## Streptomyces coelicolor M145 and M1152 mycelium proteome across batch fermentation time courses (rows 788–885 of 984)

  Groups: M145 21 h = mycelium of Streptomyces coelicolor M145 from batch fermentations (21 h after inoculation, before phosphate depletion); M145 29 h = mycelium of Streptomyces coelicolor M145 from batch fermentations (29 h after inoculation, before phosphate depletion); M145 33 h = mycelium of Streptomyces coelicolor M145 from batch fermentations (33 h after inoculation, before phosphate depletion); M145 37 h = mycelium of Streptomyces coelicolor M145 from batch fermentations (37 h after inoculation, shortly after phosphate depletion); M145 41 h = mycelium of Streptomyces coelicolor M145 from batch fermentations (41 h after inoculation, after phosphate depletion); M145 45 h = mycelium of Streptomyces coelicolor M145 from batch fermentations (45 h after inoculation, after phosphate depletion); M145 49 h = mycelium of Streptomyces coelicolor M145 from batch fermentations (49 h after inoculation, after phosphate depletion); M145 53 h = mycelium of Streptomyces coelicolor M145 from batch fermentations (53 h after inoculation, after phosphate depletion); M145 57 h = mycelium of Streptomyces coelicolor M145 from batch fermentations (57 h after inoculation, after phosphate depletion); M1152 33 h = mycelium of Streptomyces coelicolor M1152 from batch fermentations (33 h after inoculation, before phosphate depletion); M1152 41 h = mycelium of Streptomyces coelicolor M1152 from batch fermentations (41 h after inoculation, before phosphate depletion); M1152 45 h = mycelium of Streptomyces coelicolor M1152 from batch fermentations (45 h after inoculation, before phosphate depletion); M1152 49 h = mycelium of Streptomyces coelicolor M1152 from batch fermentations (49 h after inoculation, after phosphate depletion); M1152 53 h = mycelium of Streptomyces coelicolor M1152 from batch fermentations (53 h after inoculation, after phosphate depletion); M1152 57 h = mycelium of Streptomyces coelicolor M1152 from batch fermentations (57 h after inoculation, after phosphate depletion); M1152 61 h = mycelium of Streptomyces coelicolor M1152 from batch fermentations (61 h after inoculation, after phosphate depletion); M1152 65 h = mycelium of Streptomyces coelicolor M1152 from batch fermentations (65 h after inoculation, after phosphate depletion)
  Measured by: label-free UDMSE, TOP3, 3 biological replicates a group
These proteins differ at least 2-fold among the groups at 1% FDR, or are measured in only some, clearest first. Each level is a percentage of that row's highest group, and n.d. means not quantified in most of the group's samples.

| id | protein | M145 21 h | M145 29 h | M145 33 h | M145 37 h | M145 41 h | M145 45 h | M145 49 h | M145 53 h | M145 57 h | M1152 33 h | M1152 41 h | M1152 45 h | M1152 49 h | M1152 53 h | M1152 57 h | M1152 61 h | M1152 65 h |
| --- | --- | --- | --- | --- | --- | --- | --- | --- | --- | --- | --- | --- | --- | --- | --- | --- | --- | --- |
| SCO4751 | putative acetyltransferase | 74 | 79 | 100 | 76 | 67 | 69 | 86 | 82 | 80 | 56 | 36 | 45 | 51 | 39 | 45 | 49 | 41 |
| SCO2387 | malonyl CoA:acyl carrier protein malonyltransferase | 100 | 73 | 53 | 61 | 50 | 48 | 51 | 44 | 50 | 57 | 55 | 51 | 65 | 69 | 63 | 58 | 71 |
| SCO2035 | putative membrane protein | n.d. | 36 | 57 | 71 | 74 | 100 | 99 | 59 | 75 | 33 | n.d. | n.d. | n.d. | n.d. | n.d. | n.d. | n.d. |
| SCO5661 | GP-PDE domain-containing protein | 42 | 33 | 44 | 37 | 26 | 28 | 37 | 32 | 34 | 78 | 73 | 55 | 56 | 58 | 100 | 82 | 91 |
| SCO1048 | putative secreted protein | n.d. | n.d. | n.d. | n.d. | 28 | 30 | 43 | 76 | 100 | n.d. | n.d. | 20 | 25 | 25 | 27 | 47 | 58 |
| SCO5813 | Uncharacterized protein | 97 | 69 | 49 | 37 | n.d. | n.d. | n.d. | n.d. | n.d. | 92 | 100 | 78 | n.d. | n.d. | n.d. | n.d. | n.d. |
| SCO6145 | Polymerase/histidinol phosphatase N-terminal domain-containing protein | n.d. | n.d. | n.d. | n.d. | 36 | 41 | 50 | 66 | 100 | n.d. | n.d. | n.d. | 35 | 47 | 44 | 39 | 74 |
| SCO4699 | putative Rhs protein | 46 | 69 | 78 | 63 | 63 | 36 | 49 | 39 | 52 | 100 | 99 | 75 | 67 | 55 | 53 | 52 | 56 |
| SCO5829 | putative two-component sensor | n.d. | 40 | n.d. | n.d. | 11 | 49 | 47 | 38 | 100 | n.d. | n.d. | n.d. | n.d. | 13 | n.d. | n.d. | n.d. |
| SCO0180 | UspA domain-containing protein | n.d. | n.d. | 56 | 65 | 63 | 43 | 63 | 64 | n.d. | n.d. | 60 | 65 | 79 | 91 | 100 | 89 | 82 |
| SCO2405 | putative sugar-transport ATP binding protein | 24 | 50 | 66 | 89 | 89 | 94 | 70 | 100 | 78 | 64 | 72 | 60 | 52 | 51 | 45 | 84 | 77 |
| SCO1521 | Probable transcriptional regulatory protein SCO1521 | 65 | 50 | 100 | 65 | 37 | 42 | 43 | 39 | 36 | 46 | 41 | 45 | 42 | 46 | 47 | 44 | 38 |
| SCO0297 | putative secreted protein | 30 | 30 | 45 | 39 | 45 | 48 | 49 | 100 | 76 | 44 | 55 | 50 | 64 | 67 | 68 | 78 | 97 |
| SCO2243 | putative TetR-family transcriptional regulator. | n.d. | n.d. | 51 | n.d. | 43 | n.d. | 31 | n.d. | n.d. | 100 | 47 | 47 | 82 | 51 | 68 | 57 | 61 |
| SCO6068 | conserved hypothetical protein | 95 | 69 | 33 | 100 | 35 | 30 | 45 | 52 | 50 | 66 | 48 | 44 | 43 | 53 | 48 | 38 | 45 |
| SCO2105 | putative transcriptional regulatory protein | 100 | 78 | 59 | 71 | 49 | 57 | 52 | 43 | 35 | 86 | 76 | 78 | 65 | 68 | 54 | 52 | 55 |
| SCO2182 | putative gntR-family transcriptional regulator | 34 | 26 | 48 | 59 | 100 | 38 | 90 | 27 | 27 | 61 | 49 | 57 | 42 | 36 | 87 | 34 | 42 |
| pyrH | Uridylate kinase | 72 | 77 | 100 | 93 | 85 | 66 | 65 | 56 | 53 | 87 | 75 | 75 | 64 | 64 | 49 | 46 | 49 |
| SCO5089 | Actinorhodin polyketide synthase acyl carrier protein | n.d. | n.d. | n.d. | n.d. | n.d. | n.d. | 26 | 100 | 67 | n.d. | n.d. | n.d. | n.d. | n.d. | n.d. | n.d. | n.d. |
| SCO2534 | putative membrane protein | 82 | 77 | 62 | 91 | 100 | 73 | 81 | 81 | 98 | 58 | 56 | 48 | 62 | 59 | 55 | 53 | 54 |
| SCO2043 | putative anthranilate synthase component I | 100 | 38 | 51 | 51 | 53 | 60 | 53 | 57 | 63 | 56 | 81 | 62 | 76 | 55 | 64 | 52 | 58 |
| SCO4397 | putative ABC transport system ATP-binding protein | 100 | 39 | 42 | 42 | 61 | 50 | 65 | 77 | 90 | 46 | 45 | 49 | 50 | 58 | 59 | 62 | 65 |
| SCO3766 | Sporulation protein | 75 | 60 | 70 | 63 | 52 | 41 | 49 | n.d. | n.d. | 100 | 80 | 69 | 70 | 57 | 60 | 71 | 59 |
| tuf1 | Elongation factor Tu-1 | 83 | 98 | 86 | 94 | 83 | 88 | 69 | 61 | 40 | 100 | 71 | 71 | 68 | 61 | 61 | 37 | 36 |
| SCO4052 | putative glucose 1-dehydrogenase | 100 | 56 | 35 | 37 | 33 | 43 | 66 | 72 | 71 | n.d. | n.d. | 42 | n.d. | 52 | 41 | n.d. | n.d. |
| SCO3175 | putative acetyltransferase | 100 | 68 | 56 | 45 | 61 | 56 | 69 | 48 | 45 | n.d. | n.d. | 26 | n.d. | 30 | n.d. | n.d. | n.d. |
| SCO2015 | putative nucleotidase | n.d. | 74 | 83 | 61 | 81 | 76 | 96 | 100 | n.d. | n.d. | n.d. | n.d. | n.d. | n.d. | n.d. | n.d. | n.d. |
| SCO2664 | putative sugar-binding protein | n.d. | n.d. | 32 | 38 | n.d. | 37 | 29 | 89 | 100 | n.d. | n.d. | 58 | 44 | 37 | 48 | 41 | 42 |
| SCO4075 | ABC transport protein_ ATP-binding subunit | 61 | 35 | 43 | 42 | 54 | 70 | 70 | 74 | 100 | 32 | 50 | 58 | 53 | 64 | 69 | 68 | 69 |
| SCO1909 | ABM domain-containing protein | n.d. | n.d. | n.d. | n.d. | n.d. | n.d. | 30 | 72 | 100 | n.d. | n.d. | n.d. | n.d. | n.d. | n.d. | n.d. | n.d. |
| SCO2116 | putative secreted protein | 55 | 52 | 38 | 44 | 71 | 81 | 59 | 71 | 93 | 100 | 50 | 53 | 50 | 49 | 44 | 53 | 49 |
| SCO5102 | putative mutT-like protein | 100 | n.d. | 61 | 41 | n.d. | n.d. | 49 | n.d. | n.d. | 34 | 39 | n.d. | n.d. | n.d. | n.d. | n.d. | n.d. |
| SCO5512 | acetolactate synthase | 80 | 78 | 100 | 77 | 76 | 77 | 67 | 60 | 53 | 59 | 51 | 54 | 53 | 52 | 45 | 44 | 41 |
| lig | Probable DNA ligase | n.d. | 100 | 52 | 44 | 55 | 53 | n.d. | 69 | 63 | n.d. | n.d. | n.d. | n.d. | n.d. | n.d. | n.d. | n.d. |
| SCO5746 | DegT/DnrJ/EryC1/StrS aminotransferase | n.d. | n.d. | n.d. | 100 | 68 | 68 | 62 | 76 | 97 | n.d. | n.d. | n.d. | 46 | 81 | 70 | 70 | 77 |
| ispH | 4-hydroxy-3-methylbut-2-enyl diphosphate reductase | 66 | 81 | 91 | 100 | 81 | 68 | 51 | 47 | 47 | 77 | 84 | 71 | 78 | 80 | 80 | 72 | 66 |
| cseB | Transcriptional regulatory protein CseB | n.d. | 27 | 39 | 38 | 30 | 80 | 73 | 100 | 49 | n.d. | n.d. | 73 | n.d. | 88 | 79 | n.d. | n.d. |
| SCO3372 | putative large ATP-binding protein | 96 | 95 | 66 | 43 | 67 | 57 | 40 | 40 | 34 | 100 | 51 | 47 | 51 | 44 | 50 | 49 | 49 |
| SCO0210 | CBS domain-containing protein | 61 | 37 | 57 | 55 | 48 | 54 | 62 | n.d. | 40 | 65 | 94 | 89 | 100 | 88 | 73 | 62 | 57 |
| SCO0435 | aminotransferase | 79 | 100 | 90 | 85 | 83 | 55 | 69 | 61 | 49 | 86 | 74 | 53 | 40 | 48 | 45 | 37 | 29 |
| SCO4541 | putative membrane protein | n.d. | 65 | 71 | 68 | 62 | 45 | 46 | 39 | n.d. | 82 | n.d. | 100 | 98 | 54 | 53 | 46 | 34 |
| SCO6606 | SAM-dependent methyltransferase | 52 | 70 | 66 | 86 | 89 | 78 | 74 | 74 | 49 | 61 | 76 | 83 | 90 | 100 | 86 | 84 | 81 |
| SCO3621 | putative serine-threonine protein kinase | 44 | 50 | 89 | 83 | 56 | 62 | 69 | 60 | 76 | 83 | 75 | 82 | 76 | 86 | 89 | 88 | 100 |
| SCO3014 | putative translation initiation factor | n.d. | n.d. | n.d. | 11 | n.d. | n.d. | n.d. | n.d. | n.d. | n.d. | n.d. | n.d. | n.d. | 34 | 33 | 100 | n.d. |
| SCO2520 | putative membrane protein | 69 | 70 | 63 | 50 | 61 | 98 | 89 | 89 | 100 | 40 | 41 | 52 | 59 | 70 | 87 | 98 | 98 |
| SCO2386 | PucR family transcriptional regulator | 67 | 96 | 35 | 37 | 33 | 36 | 55 | 74 | 100 | 28 | 32 | 36 | 40 | 64 | 78 | 78 | 72 |
| SCO7647 | putative calcium binding protein | 63 | 34 | 44 | 54 | 77 | 100 | 75 | 95 | 82 | n.d. | n.d. | n.d. | n.d. | n.d. | n.d. | n.d. | n.d. |
| SCO3673 | putative iron-sulphur-binding reductase | 95 | 63 | 77 | 76 | 84 | 94 | 69 | 42 | 64 | 88 | 74 | 73 | 78 | 84 | 92 | 98 | 100 |
| SCO6517 | uvrA-like protein | 72 | 57 | 77 | 64 | 73 | 70 | 66 | 43 | 49 | 91 | 88 | 79 | 84 | 70 | 87 | 100 | 95 |
| SCO2491 | putative oxidoreductase | n.d. | n.d. | 69 | 54 | 66 | 84 | 100 | 77 | 92 | n.d. | 65 | 45 | 45 | 52 | 53 | 53 | 59 |
| SCO2901 | thioredoxin-dependent peroxiredoxin | 50 | 100 | 67 | 45 | 44 | 59 | 35 | 31 | 33 | 45 | 43 | 37 | 41 | 47 | 48 | 42 | 38 |
| SCO3235 | putative ABC transporter | n.d. | n.d. | n.d. | 29 | 61 | 70 | 92 | 75 | 100 | n.d. | n.d. | n.d. | n.d. | n.d. | n.d. | n.d. | n.d. |
| SCO3028 | phosphomannomutase | 100 | 69 | 37 | 46 | 41 | 52 | 55 | 88 | 68 | 56 | 66 | 71 | 57 | 92 | 49 | 52 | 58 |
| SCO7486 | putative ROK-family transcriptional regulator | 47 | 100 | 74 | 58 | 42 | 53 | 38 | 33 | 37 | 86 | 91 | 93 | 87 | 64 | 58 | 54 | 43 |
| SCO2761 | putative secreted tripeptidyl aminopeptidase | 52 | 79 | 66 | 100 | 68 | 55 | 55 | 39 | n.d. | 70 | 52 | 52 | 57 | 56 | 49 | 49 | 57 |
| rplL | Large ribosomal subunit protein bL12 | 44 | n.d. | 100 | 73 | 64 | 59 | 97 | 73 | 67 | 66 | 43 | 49 | 68 | 87 | 88 | 98 | 96 |
| SCO0512 | putative regulatory protein | 66 | 80 | 86 | 40 | 65 | 58 | 97 | 97 | 88 | 100 | 49 | 70 | 47 | 45 | 51 | 49 | 41 |
| SCO0388 | Uncharacterized protein | 38 | 32 | 59 | 47 | 51 | 63 | 86 | 87 | 93 | 65 | 67 | 65 | 44 | 44 | 49 | 70 | 100 |
| SCO3233 | putative hydrolase | n.d. | 38 | 37 | 50 | 37 | 76 | 56 | 68 | 100 | n.d. | 32 | 39 | 38 | n.d. | n.d. | n.d. | 42 |
| SCO0181 | UspA domain-containing protein | 41 | 50 | 66 | 80 | 87 | 80 | 69 | 72 | 64 | 50 | 81 | 75 | 100 | 94 | 89 | 71 | 38 |
| SCO3326 | putative epimerase | 32 | n.d. | 30 | 52 | 46 | 50 | 45 | 38 | 40 | 52 | 51 | 54 | 48 | 46 | 100 | 65 | 62 |
| SCO1546 | putative aminotransferase | 49 | 64 | 68 | 69 | 69 | 68 | 64 | 62 | 65 | 75 | 87 | 89 | 92 | 100 | 79 | 73 | 66 |
| SCO1335 | putative oxidoreductase | 51 | 76 | 90 | 100 | 66 | 75 | 70 | 67 | 87 | 48 | 51 | 62 | 46 | 53 | 52 | 40 | 38 |
| SCO0171 | Nicotinate phosphoribosyltransferase | n.d. | n.d. | 30 | 46 | 46 | 50 | 36 | n.d. | 25 | n.d. | n.d. | n.d. | 87 | 38 | 100 | 83 | 74 |
| SCO6318 | TerD domain-containing protein | 100 | 20 | n.d. | n.d. | n.d. | n.d. | 32 | 23 | 25 | n.d. | n.d. | 20 | n.d. | n.d. | 14 | n.d. | 12 |
| SCO6076 | putative dipeptidase | 46 | 30 | 50 | 63 | 83 | 75 | 96 | 98 | 96 | 53 | 71 | 82 | 79 | 87 | 100 | 88 | 93 |
| SCO6281 | putative FAD-binding protein | n.d. | n.d. | 28 | 37 | 46 | 41 | 63 | 69 | 100 | n.d. | n.d. | n.d. | n.d. | n.d. | n.d. | n.d. | n.d. |
| SCO3478 | putative dehydrogenase | 100 | 79 | 53 | 36 | 42 | n.d. | 37 | n.d. | n.d. | 83 | n.d. | 50 | n.d. | 31 | 32 | n.d. | n.d. |
| SCO4984 | putative aminotransferase | 100 | 87 | 61 | 59 | 50 | 38 | 39 | 45 | n.d. | 58 | 65 | 70 | 76 | 48 | 49 | 47 | 36 |
| SCO0503 | Chlorophyllase | 79 | 100 | 87 | 83 | 81 | 46 | 55 | 42 | 39 | 87 | 72 | 70 | 70 | 53 | 55 | 40 | 39 |
| SCO2667 | PPM-type phosphatase domain-containing protein | 37 | 47 | 48 | 78 | 49 | 88 | 62 | n.d. | n.d. | 58 | 63 | 100 | 82 | 93 | 78 | 83 | 83 |
| SCO0401 | putative aminotransferase | n.d. | 40 | 41 | 42 | 65 | 78 | 97 | 83 | 95 | n.d. | 49 | 50 | 65 | 67 | 72 | 100 | 84 |
| SCO2780 | putative secreted protein | 100 | 70 | 46 | 49 | 46 | 52 | 42 | 45 | 41 | 55 | 49 | 39 | 64 | 33 | 35 | 37 | 49 |
| SCO3184 | putative penicillin acylase (EC 3.5.1.11). | 70 | 57 | 64 | 53 | 59 | 70 | 66 | 88 | 100 | 42 | 44 | 62 | 64 | 62 | 66 | 53 | 63 |
| SCO6742 | putative ABC transporter | n.d. | 73 | 59 | 60 | 52 | 48 | 68 | n.d. | n.d. | 100 | 68 | 72 | 58 | 55 | 59 | 50 | n.d. |
| SCO6593 | Methyl-accepting transducer domain-containing protein | 55 | 76 | 43 | 35 | 36 | 57 | 63 | 87 | 71 | 73 | 67 | 58 | 64 | 66 | 70 | 86 | 100 |
| SCO1699 | putative transcriptional regulator | n.d. | n.d. | 34 | 59 | 68 | 72 | 76 | 59 | 100 | 44 | 47 | 55 | 39 | 34 | 62 | 44 | 43 |
| SCO1554 | putative nicotinate-nucleotide- dimethylbenzimidazole phosphoribosyltransferase | 100 | 97 | 84 | 55 | 58 | 47 | 42 | 39 | 56 | 86 | 61 | 68 | 57 | 55 | 49 | 52 | 61 |
| hisF | Imidazole glycerol phosphate synthase subunit HisF | 100 | 64 | 75 | 71 | 66 | 45 | 57 | 50 | 60 | 84 | 51 | 48 | 50 | n.d. | 46 | 49 | 42 |
| SCO0399 | putative membrane protein | n.d. | n.d. | n.d. | 35 | 52 | 54 | 78 | 69 | 100 | 65 | 59 | 43 | 45 | 44 | 44 | 49 | 55 |
| SCO0138 | putative oxidoreductase | n.d. | n.d. | n.d. | n.d. | n.d. | n.d. | 82 | 79 | 70 | n.d. | 40 | 41 | n.d. | 89 | 100 | 58 | n.d. |
| SCO3761 | Uncharacterized protein | 100 | 77 | 65 | 76 | 75 | 51 | 61 | 61 | 69 | 93 | 85 | 82 | 59 | 42 | 48 | 47 | 55 |
| SCO5589 | SAM-dependent methyltransferase | 51 | 59 | 75 | 78 | 69 | 66 | 100 | 58 | 46 | 39 | 72 | 46 | 46 | 45 | 57 | 44 | 33 |
| SCO0932 | putative integral membrane protein | n.d. | 35 | 62 | 78 | 70 | 76 | 97 | 88 | 100 | n.d. | n.d. | n.d. | n.d. | n.d. | n.d. | n.d. | n.d. |
| SCO1361 | Pyridoxamine 5'-phosphate oxidase family protein | n.d. | 34 | 83 | 48 | 71 | 57 | 69 | 41 | 58 | 98 | 100 | 94 | 65 | 72 | 87 | 86 | 93 |
| SCO3731 | cold-shock protein | 34 | 53 | 56 | 82 | 57 | 68 | 67 | 57 | 42 | 74 | 72 | 86 | 100 | 85 | 59 | 52 | 58 |
| SCO0191 | putative lycopene cyclase | 100 | 63 | 37 | 37 | 46 | 33 | 37 | 39 | n.d. | 64 | 59 | 68 | 63 | 61 | 70 | 68 | 59 |
| SCO0740 | putative hydrolase | 66 | 100 | 55 | 44 | 56 | 70 | 46 | 57 | 73 | 37 | 23 | n.d. | 29 | n.d. | n.d. | n.d. | 49 |
| SCO6069 | putative large secreted protein | n.d. | 22 | 28 | 22 | 18 | 53 | 96 | 92 | 100 | n.d. | n.d. | n.d. | n.d. | n.d. | n.d. | n.d. | n.d. |
| SCO1851 | cob(I)alamin adenosyltransferase (EC 2.5.1.17) | 100 | 53 | 40 | 35 | 48 | 45 | 49 | 43 | 39 | 48 | 63 | 45 | 45 | 46 | 65 | 51 | 53 |
| SCO5128 | putative membrane protein | 100 | 77 | 71 | 92 | 56 | 43 | 44 | 43 | 38 | 69 | 57 | 60 | 60 | 56 | 47 | 42 | 49 |
| SCO3526 | TraD/TraG TraM recognition site domain-containing protein | 100 | n.d. | n.d. | n.d. | n.d. | n.d. | 40 | n.d. | n.d. | n.d. | n.d. | n.d. | 36 | 35 | n.d. | n.d. | n.d. |
| SCO5398 | VOC domain-containing protein | n.d. | 49 | 70 | 77 | 100 | 87 | 73 | 44 | n.d. | 41 | 52 | 82 | 38 | 44 | n.d. | 49 | 85 |
| SCO5039 | putative penicillin-binding protein | 56 | n.d. | n.d. | n.d. | n.d. | n.d. | n.d. | n.d. | n.d. | 58 | 66 | 77 | 79 | 90 | 100 | 79 | 69 |
| dnaN | Beta sliding clamp | 49 | 59 | 70 | 75 | 68 | 73 | 68 | 74 | 74 | 77 | 69 | 75 | 100 | 72 | 73 | 72 | 73 |
| SCO4774 | putative glycerol phosphate dehydrogenase | n.d. | 21 | 40 | 28 | 24 | 34 | 30 | 36 | 48 | 100 | 35 | 25 | 28 | 34 | 35 | 39 | 53 |
| SCO3556 | putative secretory protein | 100 | 78 | 67 | 37 | 45 | 56 | 41 | 59 | 37 | 80 | 66 | 57 | 61 | 46 | 50 | 52 | 43 |
| SCO4048 | FAD-binding FR-type domain-containing protein | 100 | 78 | 58 | 35 | n.d. | n.d. | n.d. | n.d. | n.d. | 63 | n.d. | n.d. | n.d. | n.d. | n.d. | n.d. | n.d. |